Title: Triacylglycerol species in human MCF-7 breast cancer cells over two weeks of giredestrant or DMSO

MCF-7 is an estrogen receptor-positive human breast cancer cell line. Here it was treated with giredestrant (GDC-9545), a selective estrogen receptor degrader, or with DMSO vehicle for 2, 7 or 14 days, and untreated cells were also taken at the start. Storage triacylglycerols were measured by direct-infusion lipidomics. Each triacylglycerol is named by one identified fatty acid plus the summed composition of the other two chains.

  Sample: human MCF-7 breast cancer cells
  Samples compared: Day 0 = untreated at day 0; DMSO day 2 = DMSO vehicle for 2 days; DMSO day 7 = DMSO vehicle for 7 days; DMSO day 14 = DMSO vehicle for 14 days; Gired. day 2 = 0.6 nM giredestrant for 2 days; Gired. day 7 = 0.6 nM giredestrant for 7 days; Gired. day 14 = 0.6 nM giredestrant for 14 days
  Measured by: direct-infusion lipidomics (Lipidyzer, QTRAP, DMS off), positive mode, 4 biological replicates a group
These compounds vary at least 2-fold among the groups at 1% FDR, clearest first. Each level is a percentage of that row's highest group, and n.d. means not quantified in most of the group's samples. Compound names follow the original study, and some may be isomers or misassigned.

metabolite	Day 0	DMSO day 2	DMSO day 7	DMSO day 14	Gired. day 2	Gired. day 7	Gired. day 14
TG 22:4_36:2	100	48	24	21	53	48	18
TG 18:1_40:5	100	50	24	22	57	52	18
TG 22:4_34:1	100	45	23	20	60	64	26
TG 18:1_38:4	100	45	24	20	62	70	31
TG 18:1_36:2	100	73	51	48	86	45	18
TG 18:1_32:2	78	73	41	31	100	37	21
TG 14:1_34:1	45	55	28	23	100	34	20
TG 18:1_40:4	100	53	28	27	61	52	22
TG 18:1_30:1	61	72	39	31	100	34	20
TG 16:1_36:2	96	77	50	41	100	39	20
TG 20:1_36:2	100	76	54	59	78	44	19
TG 20:4_34:1	86	47	26	23	82	100	68
TG 20:4_34:0	58	37	25	24	64	100	80
TG 20:4_36:1	75	48	25	23	79	100	58
TG 18:1_36:3	100	51	27	25	68	61	24
TG 16:0_38:4	94	45	29	26	69	100	60
TG 22:5_34:1	93	48	28	24	70	100	50
TG 18:1_40:2	100	76	50	45	79	47	21
TG 18:1_38:3	100	54	32	30	67	57	23
TG 18:1_38:5	100	52	30	26	78	83	42
TG 16:0_38:5	82	48	30	27	74	100	66
TG 18:2_36:2	100	51	31	28	69	60	25
TG 16:0_40:6	89	49	32	27	74	100	53
TG 18:0_36:3	100	51	30	27	78	100	43
TG 20:4_32:0	66	42	27	27	74	100	85
TG 16:1_34:2	82	70	44	32	100	40	24
TG 16:0_40:5	100	51	29	26	67	77	39
TG 18:0_38:5	78	47	31	28	77	100	58
TG 20:3_36:2	100	44	30	28	59	73	32
TG 22:5_36:1	91	49	30	27	69	100	43
TG 20:3_34:1	100	44	30	27	66	97	54
TG 22:4_34:2	100	52	31	26	59	54	28
TG 22:5_36:2	100	53	30	27	67	81	31
TG 18:1_34:2	100	77	52	43	99	48	24
TG 18:1_38:2	100	76	56	59	78	49	25
TG 20:4_32:1	86	57	33	28	100	84	57
TG 14:0_36:2	86	74	46	41	100	44	25
TG 18:2_36:1	100	51	32	29	76	90	38
TG 20:4_36:0	60	44	33	31	67	100	77
TG 20:4_36:2	100	54	31	29	83	85	42
TG 18:0_38:4	90	48	30	29	69	100	60
TG 22:4_32:1	100	56	32	28	71	56	31
TG 18:1_32:1	85	73	48	41	100	44	27
TG 16:0_36:3	100	53	31	30	81	96	54
TG 22:5_34:0	78	45	33	32	67	100	58
TG 18:2_34:1	100	55	33	30	82	90	46
TG 18:1_36:1	100	67	44	44	92	64	28
TG 22:5_32:1	100	65	40	33	89	90	53
TG 18:0_40:6	89	53	37	33	73	100	49
TG 16:1_32:1	68	63	38	30	100	36	25
TG 20:3_36:1	100	50	38	33	70	96	52
TG 22:5_32:0	72	45	33	31	67	100	66
TG 20:4_34:2	100	60	36	32	87	85	53
TG 18:0_36:2	100	63	40	39	94	75	32
HexCer 18:1;O2/16:0	78	86	86	100	66	45	31
TG 20:1_34:2	100	79	61	54	88	50	30
TG 16:1_36:1	90	69	45	39	100	55	31
TG 16:0_32:2	64	62	36	29	100	45	31
TG 18:1_36:4	100	57	37	34	79	83	50
TG 18:2_32:1	100	61	39	34	97	74	42
TG 14:0_34:2	79	70	42	35	100	45	30
TG 18:1_34:3	100	62	40	37	83	63	34
TG 16:0_40:4	100	56	36	34	66	69	42
TG 18:2_34:0	91	54	36	35	77	100	59
TG 22:5_34:2	100	57	38	33	75	81	43
TG 18:2_38:2	100	61	41	41	67	63	34
TG 18:0_32:2	74	65	43	35	100	54	37
TG 18:1_40:6	100	59	41	38	72	79	41
TG 16:1_38:2	100	84	66	56	90	48	31
TG 18:2_32:0	85	54	37	36	83	100	66
TG 22:4_32:0	100	57	39	36	73	88	51
TG 20:1_32:1	97	90	67	64	100	50	34
TG 18:0_34:2	94	63	41	36	100	74	41
TG 16:1_34:1	80	66	46	38	100	47	32
TG 22:6_34:1	91	60	42	36	75	100	72
TG 16:0_30:1	52	61	37	31	100	46	33
HexCer with a 24:1 acyl chain	76	87	91	100	64	43	36
TG 18:2_34:2	100	59	39	34	78	69	37
TG 16:1_36:3	100	60	39	35	84	61	36
TG 16:1_38:4	100	60	41	37	77	72	46
TG 16:0_36:4	88	55	41	38	77	100	77
TG 22:4_34:0	100	54	38	36	66	83	43
TG 20:1_34:1	100	78	63	67	87	56	34
TG 18:0_32:1	80	61	40	38	100	65	46
TG 16:0_38:3	100	58	41	38	76	83	50
TG 14:0_36:1	81	67	45	43	100	56	36
TG 18:1_30:0	74	66	45	43	100	52	35
TG 22:6_36:1	93	60	39	37	73	100	59
TG 14:0_32:1	73	59	36	32	100	39	29
TG 18:0_38:2	100	71	53	54	89	66	39
TG 20:1_36:1	100	71	56	62	84	56	36
TG 18:1_40:1	100	74	48	44	81	69	39
TG 20:0_36:2	100	63	44	45	81	75	39
TG 18:0_36:4	77	54	40	40	74	100	70
DG 18:1_18:1	83	83	72	100	67	44	41
TG 18:0_30:1	63	65	43	41	100	57	41
TG 22:6_34:0	76	57	43	41	70	100	80
TG 22:6_32:0	75	57	43	41	72	100	91
TG 18:1_37:2	100	84	58	57	88	60	37
TG 14:0_36:3	100	64	45	41	89	77	46
TG 18:0_36:1	100	64	43	45	100	96	56
TG 18:1_28:0	71	72	48	43	100	49	33
TG 20:4_38:2	100	66	47	43	82	82	53
TG 20:3_32:1	100	57	44	42	78	80	55
TG 20:2_34:1	100	67	48	49	79	64	40
TG 18:0_38:3	100	65	44	44	84	89	55
TG 18:1_34:1	96	74	54	54	100	64	38
TG 18:0_34:1	91	60	42	46	100	91	60
TG 16:0_32:1	71	61	44	39	100	56	47
TG 16:0_34:2	85	68	49	41	100	62	45
TG 16:0_42:6	100	64	46	47	66	59	40
TG 16:0_38:2	100	77	60	63	86	60	39
TG 22:6_36:2	100	69	45	43	74	83	43
TG 14:0_34:1	75	66	44	42	100	52	39
TG 16:1_34:0	79	65	46	42	100	68	52
TG 18:0_32:0	75	57	47	50	94	100	88
TG 18:1_28:1	74	82	66	63	100	50	39
TG 16:1_38:5	100	69	49	44	94	78	56
TG 16:0_40:7	83	63	49	46	72	100	71
TG 16:0_34:0	78	58	48	52	95	100	90
TG 16:1_32:0	72	61	47	40	100	60	50
TG 16:0_36:1	91	63	47	50	100	89	63
TG 22:6_34:2	100	69	50	44	78	77	54
TG 12:0_34:1	52	76	48	45	100	60	48
TG 16:0_30:0	67	59	46	44	100	70	63
TG 16:0_40:2	100	82	63	57	88	64	48
TG 18:1_34:0	96	65	49	52	100	84	53
TG 16:1_30:0	65	64	43	38	100	49	39
TG 16:0_36:2	93	73	55	53	100	71	45
TG 17:0_36:2	100	77	59	60	92	76	50
TG 22:6_32:1	100	80	56	47	95	90	69
TG 14:0_32:0	71	63	47	45	100	65	59
TG 18:1_32:0	83	65	49	52	100	75	57
TG 14:0_34:0	74	66	49	50	100	73	58
TG 18:0_30:0	75	66	50	50	100	80	63
TG 16:0_28:0	78	67	52	49	100	64	55
TG 14:0_30:0	88	65	47	47	100	57	46

Many triacylglycerols are highest in the cells harvested at the start and are lower in the vehicle controls over two weeks. This points to a strong effect of time in culture. After 7 and 14 days of giredestrant, species carrying 20:4 or 22:5 stay well above the time-matched controls (for example TG 20:4_34:0). Species built mainly from 18:1 and 16:1, such as TG 18:1_36:2, are slightly below the controls at day 7 and fall well below them by day 14.